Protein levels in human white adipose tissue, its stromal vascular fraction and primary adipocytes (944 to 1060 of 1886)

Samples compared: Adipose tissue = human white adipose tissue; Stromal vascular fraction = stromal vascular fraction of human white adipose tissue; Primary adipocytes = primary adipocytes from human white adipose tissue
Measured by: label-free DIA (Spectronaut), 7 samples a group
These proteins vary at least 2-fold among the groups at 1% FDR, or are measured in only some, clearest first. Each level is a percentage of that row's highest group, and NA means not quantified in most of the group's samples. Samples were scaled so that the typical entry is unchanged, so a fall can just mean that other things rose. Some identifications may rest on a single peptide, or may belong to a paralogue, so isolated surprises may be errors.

{"Gene": "SUCLA2", "Description": "Succinate--CoA ligase [ADP-forming] subunit beta, mitochondrial", "Adipose tissue": 63, "Stromal vascular fraction": 42, "Primary adipocytes": 100}
{"Gene": "SNX29", "Description": "Sorting nexin-29", "Adipose tissue": 85, "Stromal vascular fraction": 100, "Primary adipocytes": 29}
{"Gene": "DSTYK", "Description": "Dual serine/threonine and tyrosine protein kinase", "Adipose tissue": 100, "Stromal vascular fraction": 40, "Primary adipocytes": "NA"}
{"Gene": "PTGIS", "Description": "Prostacyclin synthase", "Adipose tissue": 33, "Stromal vascular fraction": 94, "Primary adipocytes": 100}
{"Gene": "ETHE1", "Description": "Persulfide dioxygenase ETHE1, mitochondrial", "Adipose tissue": 40, "Stromal vascular fraction": 100, "Primary adipocytes": 85}
{"Gene": "DYNLRB1", "Description": "Dynein light chain roadblock-type 1", "Adipose tissue": 49, "Stromal vascular fraction": 40, "Primary adipocytes": 100}
{"Gene": "ACE", "Description": "Angiotensin-converting enzyme", "Adipose tissue": 40, "Stromal vascular fraction": 100, "Primary adipocytes": "NA"}
{"Gene": "SH3BGRL3", "Description": "SH3 domain-binding glutamic acid-rich-like protein 3", "Adipose tissue": 100, "Stromal vascular fraction": 86, "Primary adipocytes": 30}
{"Gene": "ENSEMBL:ENSBTAP00000018229", "Description": "taurus) 54 kDa protein", "Adipose tissue": 33, "Stromal vascular fraction": 44, "Primary adipocytes": 100}
{"Gene": "FLYWCH2", "Description": "FLYWCH family member 2", "Adipose tissue": 71, "Stromal vascular fraction": 100, "Primary adipocytes": 39}
{"Gene": "CRYBG1", "Description": "Beta/gamma crystallin domain-containing protein 1", "Adipose tissue": 80, "Stromal vascular fraction": 27, "Primary adipocytes": 100}
{"Gene": "PRPF31", "Description": "U4/U6 small nuclear ribonucleoprotein Prp31", "Adipose tissue": 32, "Stromal vascular fraction": 100, "Primary adipocytes": 24}
{"Gene": "ACOX2", "Description": "Peroxisomal acyl-coenzyme A oxidase 2", "Adipose tissue": 100, "Stromal vascular fraction": 36, "Primary adipocytes": 96}
{"Gene": "MFSD10", "Description": "Major facilitator superfamily domain-containing protein 10", "Adipose tissue": 43, "Stromal vascular fraction": 100, "Primary adipocytes": 50}
{"Gene": "TWF2", "Description": "Twinfilin-2", "Adipose tissue": 70, "Stromal vascular fraction": 100, "Primary adipocytes": 38}
{"Gene": "TM7SF2", "Description": "Delta(14)-sterol reductase TM7SF2", "Adipose tissue": 46, "Stromal vascular fraction": 35, "Primary adipocytes": 100}
{"Gene": "ARPC2", "Description": "Actin-related protein 2/3 complex subunit 2", "Adipose tissue": 46, "Stromal vascular fraction": 100, "Primary adipocytes": 46}
{"Gene": "RPS21", "Description": "Small ribosomal subunit protein eS21", "Adipose tissue": 33, "Stromal vascular fraction": 28, "Primary adipocytes": 100}
{"Gene": "C1orf198", "Description": "Uncharacterized protein C1orf198", "Adipose tissue": 100, "Stromal vascular fraction": 26, "Primary adipocytes": 34}
{"Gene": "CHD4", "Description": "Isoform of Q14839, DNA helicase", "Adipose tissue": 56, "Stromal vascular fraction": 100, "Primary adipocytes": 29}
{"Gene": "HNRNPH3", "Description": "Heterogeneous nuclear ribonucleoprotein H3", "Adipose tissue": 70, "Stromal vascular fraction": 100, "Primary adipocytes": 39}
{"Gene": "HIC2", "Description": "Hypermethylated in cancer 2 protein", "Adipose tissue": 81, "Stromal vascular fraction": 41, "Primary adipocytes": 100}
{"Gene": "SLC25A16", "Description": "Solute carrier family 25 member 16", "Adipose tissue": 65, "Stromal vascular fraction": 37, "Primary adipocytes": 100}
{"Gene": "SRSF2", "Description": "Serine/arginine-rich splicing factor 2", "Adipose tissue": 43, "Stromal vascular fraction": 100, "Primary adipocytes": 30}
{"Gene": "APOL2", "Description": "Isoform of Q9BQE5, Apolipoprotein L2", "Adipose tissue": 82, "Stromal vascular fraction": 42, "Primary adipocytes": 100}
{"Gene": "CYBRD1", "Description": "Plasma membrane ascorbate-dependent reductase CYBRD1", "Adipose tissue": 100, "Stromal vascular fraction": 87, "Primary adipocytes": 39}
{"Gene": "WDFY1", "Description": "WD repeat and FYVE domain-containing protein 1", "Adipose tissue": 77, "Stromal vascular fraction": 100, "Primary adipocytes": 46}
{"Gene": "SELENBP1", "Description": "Methanethiol oxidase", "Adipose tissue": 100, "Stromal vascular fraction": 45, "Primary adipocytes": 94}
{"Gene": "PSMB10", "Description": "Proteasome subunit beta type-10", "Adipose tissue": 42, "Stromal vascular fraction": 100, "Primary adipocytes": "NA"}
{"Gene": "CFAP20", "Description": "Cilia- and flagella-associated protein 20", "Adipose tissue": 26, "Stromal vascular fraction": 27, "Primary adipocytes": 100}
{"Gene": "RP2", "Description": "Protein XRP2", "Adipose tissue": 51, "Stromal vascular fraction": 100, "Primary adipocytes": 42}
{"Gene": "CIRBP", "Description": "Cold-inducible RNA-binding protein", "Adipose tissue": 86, "Stromal vascular fraction": 100, "Primary adipocytes": 28}
{"Gene": "DPY19L1", "Description": "Isoform of Q2PZI1, Probable C-mannosyltransferase DPY19L1", "Adipose tissue": 54, "Stromal vascular fraction": 100, "Primary adipocytes": 36}
{"Gene": "GYS1", "Description": "Glycogen [starch] synthase, muscle", "Adipose tissue": 64, "Stromal vascular fraction": 38, "Primary adipocytes": 100}
{"Gene": "DDOST", "Description": "Dolichyl-diphosphooligosaccharide--protein glycosyltransferase 48 kDa subunit", "Adipose tissue": 41, "Stromal vascular fraction": 100, "Primary adipocytes": 46}
{"Gene": "KIF15", "Description": "Kinesin-like protein KIF15", "Adipose tissue": 91, "Stromal vascular fraction": 40, "Primary adipocytes": 100}
{"Gene": "RPL14", "Description": "Large ribosomal subunit protein eL14", "Adipose tissue": 41, "Stromal vascular fraction": 100, "Primary adipocytes": 32}
{"Gene": "ACAA1", "Description": "3-ketoacyl-CoA thiolase, peroxisomal", "Adipose tissue": 59, "Stromal vascular fraction": 36, "Primary adipocytes": 100}
{"Gene": "RPL9", "Description": "Large ribosomal subunit protein uL6", "Adipose tissue": 99, "Stromal vascular fraction": 100, "Primary adipocytes": 40}
{"Gene": "ME3", "Description": "NADP-dependent malic enzyme, mitochondrial", "Adipose tissue": 48, "Stromal vascular fraction": 36, "Primary adipocytes": 100}
{"Gene": "ISOC2", "Description": "Isochorismatase domain-containing protein 2", "Adipose tissue": 46, "Stromal vascular fraction": 37, "Primary adipocytes": 100}
{"Gene": "VPS35", "Description": "Vacuolar protein sorting-associated protein 35", "Adipose tissue": 53, "Stromal vascular fraction": 43, "Primary adipocytes": 100}
{"Gene": "NCKAP1L", "Description": "Nck-associated protein 1-like", "Adipose tissue": 60, "Stromal vascular fraction": 100, "Primary adipocytes": 41}
{"Gene": "AGPAT2", "Description": "1-acyl-sn-glycerol-3-phosphate acyltransferase beta", "Adipose tissue": 66, "Stromal vascular fraction": 38, "Primary adipocytes": 100}
{"Gene": "FUNDC2", "Description": "FUN14 domain-containing protein 2", "Adipose tissue": 93, "Stromal vascular fraction": 48, "Primary adipocytes": 100}
{"Gene": "YTHDC2", "Description": "3'-5' RNA helicase YTHDC2", "Adipose tissue": 100, "Stromal vascular fraction": 75, "Primary adipocytes": 23}
{"Gene": "IFI16", "Description": "Gamma-interferon-inducible protein 16", "Adipose tissue": 39, "Stromal vascular fraction": 100, "Primary adipocytes": "NA"}
{"Gene": "DBT", "Description": "Lipoamide acyltransferase component of branched-chain alpha-keto acid dehydrogenase complex, mitochondrial", "Adipose tissue": 53, "Stromal vascular fraction": 45, "Primary adipocytes": 100}
{"Gene": "PSME1", "Description": "Proteasome activator complex subunit 1", "Adipose tissue": 58, "Stromal vascular fraction": 100, "Primary adipocytes": 39}
{"Gene": "COA6", "Description": "Cytochrome c oxidase assembly factor 6 homolog", "Adipose tissue": 86, "Stromal vascular fraction": 38, "Primary adipocytes": 100}
{"Gene": "SNRPD2", "Description": "Small nuclear ribonucleoprotein Sm D2", "Adipose tissue": 55, "Stromal vascular fraction": 100, "Primary adipocytes": 46}
{"Gene": "PRG3", "Description": "Proteoglycan 3", "Adipose tissue": 19, "Stromal vascular fraction": 100, "Primary adipocytes": "NA"}
{"Gene": "MAPK14", "Description": "Mitogen-activated protein kinase 14", "Adipose tissue": 49, "Stromal vascular fraction": 100, "Primary adipocytes": 43}
{"Gene": "TPP2", "Description": "Tripeptidyl-peptidase 2", "Adipose tissue": 66, "Stromal vascular fraction": 100, "Primary adipocytes": 32}
{"Gene": "FUCA1", "Description": "Tissue alpha-L-fucosidase", "Adipose tissue": 60, "Stromal vascular fraction": 100, "Primary adipocytes": 34}
{"Gene": "SPARCL1", "Description": "SPARC-like protein 1", "Adipose tissue": 100, "Stromal vascular fraction": 29, "Primary adipocytes": "NA"}
{"Gene": "DCAF7", "Description": "DDB1- and CUL4-associated factor 7", "Adipose tissue": 59, "Stromal vascular fraction": 100, "Primary adipocytes": 33}
{"Gene": "PLGRKT", "Description": "Plasminogen receptor (KT)", "Adipose tissue": 43, "Stromal vascular fraction": 36, "Primary adipocytes": 100}
{"Gene": "DNAJA2", "Description": "DnaJ homolog subfamily A member 2", "Adipose tissue": 71, "Stromal vascular fraction": 47, "Primary adipocytes": 100}
{"Gene": "TAX1BP3", "Description": "Tax1-binding protein 3", "Adipose tissue": 27, "Stromal vascular fraction": 36, "Primary adipocytes": 100}
{"Gene": "HCAR3", "Description": "Hydroxycarboxylic acid receptor 3", "Adipose tissue": 56, "Stromal vascular fraction": 25, "Primary adipocytes": 100}
{"Gene": "RBMX", "Description": "RNA-binding motif protein, X chromosome", "Adipose tissue": 69, "Stromal vascular fraction": 100, "Primary adipocytes": 42}
{"Gene": "TPR", "Description": "Nucleoprotein TPR", "Adipose tissue": 82, "Stromal vascular fraction": 100, "Primary adipocytes": 45}
{"Gene": "NUP153", "Description": "Nuclear pore complex protein Nup153", "Adipose tissue": 78, "Stromal vascular fraction": 100, "Primary adipocytes": 40}
{"Gene": "RPS14", "Description": "Small ribosomal subunit protein uS11", "Adipose tissue": 39, "Stromal vascular fraction": 52, "Primary adipocytes": 100}
{"Gene": "SERPING1", "Description": "Plasma protease C1 inhibitor", "Adipose tissue": 100, "Stromal vascular fraction": 44, "Primary adipocytes": 39}
{"Gene": "MAVS", "Description": "Mitochondrial antiviral-signaling protein", "Adipose tissue": 100, "Stromal vascular fraction": 44, "Primary adipocytes": 69}
{"Gene": "S100A16", "Description": "Protein S100-A16", "Adipose tissue": 56, "Stromal vascular fraction": 39, "Primary adipocytes": 100}
{"Gene": "ACAA2", "Description": "3-ketoacyl-CoA thiolase, mitochondrial", "Adipose tissue": 73, "Stromal vascular fraction": 42, "Primary adipocytes": 100}
{"Gene": "NUF2", "Description": "Kinetochore protein Nuf2", "Adipose tissue": "NA", "Stromal vascular fraction": 100, "Primary adipocytes": 26}
{"Gene": "OGFR", "Description": "Opioid growth factor receptor", "Adipose tissue": 27, "Stromal vascular fraction": 100, "Primary adipocytes": 56}
{"Gene": "IGHA1", "Description": "Immunoglobulin heavy constant alpha 1", "Adipose tissue": 100, "Stromal vascular fraction": 22, "Primary adipocytes": "NA"}
{"Gene": "MMAB", "Description": "Corrinoid adenosyltransferase MMAB", "Adipose tissue": 80, "Stromal vascular fraction": 35, "Primary adipocytes": 100}
{"Gene": "CORO1C", "Description": "Coronin-1C", "Adipose tissue": 100, "Stromal vascular fraction": 91, "Primary adipocytes": 30}
{"Gene": "SCAMP1", "Description": "Secretory carrier-associated membrane protein 1", "Adipose tissue": 77, "Stromal vascular fraction": 100, "Primary adipocytes": 35}
{"Gene": "BUD31", "Description": "Protein BUD31 homolog", "Adipose tissue": 26, "Stromal vascular fraction": 100, "Primary adipocytes": 30}
{"Gene": "AZU1", "Description": "Azurocidin", "Adipose tissue": 12, "Stromal vascular fraction": 100, "Primary adipocytes": "NA"}
{"Gene": "PSIP1", "Description": "PC4 and SFRS1-interacting protein", "Adipose tissue": 40, "Stromal vascular fraction": 100, "Primary adipocytes": "NA"}
{"Gene": "SPON1", "Description": "Spondin-1", "Adipose tissue": 100, "Stromal vascular fraction": 31, "Primary adipocytes": 42}
{"Gene": "ACLY", "Description": "ATP-citrate synthase", "Adipose tissue": 91, "Stromal vascular fraction": 100, "Primary adipocytes": 35}
{"Gene": "PXDN", "Description": "Peroxidasin homolog", "Adipose tissue": 100, "Stromal vascular fraction": 23, "Primary adipocytes": "NA"}
{"Gene": "RPL27A", "Description": "Large ribosomal subunit protein uL15", "Adipose tissue": 64, "Stromal vascular fraction": 100, "Primary adipocytes": 33}
{"Gene": "MAP1S", "Description": "Microtubule-associated protein 1S", "Adipose tissue": 74, "Stromal vascular fraction": 100, "Primary adipocytes": 44}
{"Gene": "WFS1", "Description": "Wolframin", "Adipose tissue": 68, "Stromal vascular fraction": 40, "Primary adipocytes": 100}
{"Gene": "PRPS1", "Description": "Ribose-phosphate pyrophosphokinase 1", "Adipose tissue": 97, "Stromal vascular fraction": 100, "Primary adipocytes": 30}
{"Gene": "HNRNPLL", "Description": "Heterogeneous nuclear ribonucleoprotein L-like", "Adipose tissue": 80, "Stromal vascular fraction": 100, "Primary adipocytes": 37}
{"Gene": "TNFAIP2", "Description": "Tumor necrosis factor alpha-induced protein 2", "Adipose tissue": 33, "Stromal vascular fraction": 100, "Primary adipocytes": 30}
{"Gene": "F11R", "Description": "Junctional adhesion molecule A", "Adipose tissue": 53, "Stromal vascular fraction": 41, "Primary adipocytes": 100}
{"Gene": "WDR13", "Description": "WD repeat-containing protein 13", "Adipose tissue": 30, "Stromal vascular fraction": 39, "Primary adipocytes": 100}
{"Gene": "RAB17", "Description": "Ras-related protein Rab-17", "Adipose tissue": 74, "Stromal vascular fraction": 100, "Primary adipocytes": 30}
{"Gene": "SCD", "Description": "Stearoyl-CoA desaturase", "Adipose tissue": 46, "Stromal vascular fraction": 23, "Primary adipocytes": 100}
{"Gene": "HMGN2", "Description": "Non-histone chromosomal protein HMG-17", "Adipose tissue": 76, "Stromal vascular fraction": 100, "Primary adipocytes": 33}
{"Gene": "GRHPR", "Description": "Glyoxylate reductase/hydroxypyruvate reductase", "Adipose tissue": 55, "Stromal vascular fraction": 43, "Primary adipocytes": 100}
{"Gene": "TRIR", "Description": "Telomerase RNA component interacting RNase", "Adipose tissue": 100, "Stromal vascular fraction": 99, "Primary adipocytes": 26}
{"Gene": "SOS1", "Description": "Son of sevenless homolog 1", "Adipose tissue": 74, "Stromal vascular fraction": 34, "Primary adipocytes": 100}
{"Gene": "VAPB", "Description": "Vesicle-associated membrane protein-associated protein B/C", "Adipose tissue": 81, "Stromal vascular fraction": 41, "Primary adipocytes": 100}
{"Gene": "SET", "Description": "Protein SET", "Adipose tissue": 65, "Stromal vascular fraction": 100, "Primary adipocytes": 36}
{"Gene": "MAP2K1", "Description": "Dual specificity mitogen-activated protein kinase kinase 1", "Adipose tissue": 50, "Stromal vascular fraction": 36, "Primary adipocytes": 100}
{"Gene": "MTHFS", "Description": "5-formyltetrahydrofolate cyclo-ligase", "Adipose tissue": 75, "Stromal vascular fraction": 25, "Primary adipocytes": 100}
{"Gene": "COPRS", "Description": "Coordinator of PRMT5 and differentiation stimulator", "Adipose tissue": 100, "Stromal vascular fraction": 32, "Primary adipocytes": 94}
{"Gene": "CPVL", "Description": "Probable serine carboxypeptidase CPVL", "Adipose tissue": 49, "Stromal vascular fraction": 100, "Primary adipocytes": 28}
{"Gene": "HIBCH", "Description": "3-hydroxyisobutyryl-CoA hydrolase, mitochondrial", "Adipose tissue": 61, "Stromal vascular fraction": 42, "Primary adipocytes": 100}
{"Gene": "DAD1", "Description": "Dolichyl-diphosphooligosaccharide--protein glycosyltransferase subunit DAD1", "Adipose tissue": 31, "Stromal vascular fraction": 100, "Primary adipocytes": 32}
{"Gene": "GIT2", "Description": "ARF GTPase-activating protein GIT2", "Adipose tissue": 54, "Stromal vascular fraction": 100, "Primary adipocytes": 37}
{"Gene": "HNRNPK", "Description": "Heterogeneous nuclear ribonucleoprotein K", "Adipose tissue": 48, "Stromal vascular fraction": 100, "Primary adipocytes": 45}
{"Gene": "NENF", "Description": "Neudesin", "Adipose tissue": 74, "Stromal vascular fraction": 31, "Primary adipocytes": 100}
{"Gene": "NFIC", "Description": "Nuclear factor 1 C-type", "Adipose tissue": 60, "Stromal vascular fraction": 100, "Primary adipocytes": 43}
{"Gene": "WDR12", "Description": "Ribosome biogenesis protein WDR12", "Adipose tissue": "NA", "Stromal vascular fraction": 100, "Primary adipocytes": 37}
{"Gene": "MYO18A", "Description": "Unconventional myosin-XVIIIa", "Adipose tissue": 35, "Stromal vascular fraction": 100, "Primary adipocytes": "NA"}
{"Gene": "CLC", "Description": "Galectin-10", "Adipose tissue": 21, "Stromal vascular fraction": 100, "Primary adipocytes": 38}
{"Gene": "BIN1", "Description": "Myc box-dependent-interacting protein 1", "Adipose tissue": 68, "Stromal vascular fraction": 44, "Primary adipocytes": 100}
{"Gene": "PKP4", "Description": "Plakophilin-4", "Adipose tissue": 90, "Stromal vascular fraction": 100, "Primary adipocytes": 35}
{"Gene": "PAXBP1", "Description": "PAX3- and PAX7-binding protein 1", "Adipose tissue": 100, "Stromal vascular fraction": 24, "Primary adipocytes": "NA"}
{"Gene": "PSTPIP1", "Description": "Proline-serine-threonine phosphatase-interacting protein 1", "Adipose tissue": 34, "Stromal vascular fraction": 100, "Primary adipocytes": "NA"}
{"Gene": "SEPHS1", "Description": "Selenide, water dikinase 1", "Adipose tissue": 40, "Stromal vascular fraction": 100, "Primary adipocytes": "NA"}
{"Gene": "TTC38", "Description": "Tetratricopeptide repeat protein 38", "Adipose tissue": 57, "Stromal vascular fraction": 42, "Primary adipocytes": 100}
{"Gene": "MSRB2", "Description": "Methionine-R-sulfoxide reductase B2, mitochondrial", "Adipose tissue": 60, "Stromal vascular fraction": 37, "Primary adipocytes": 100}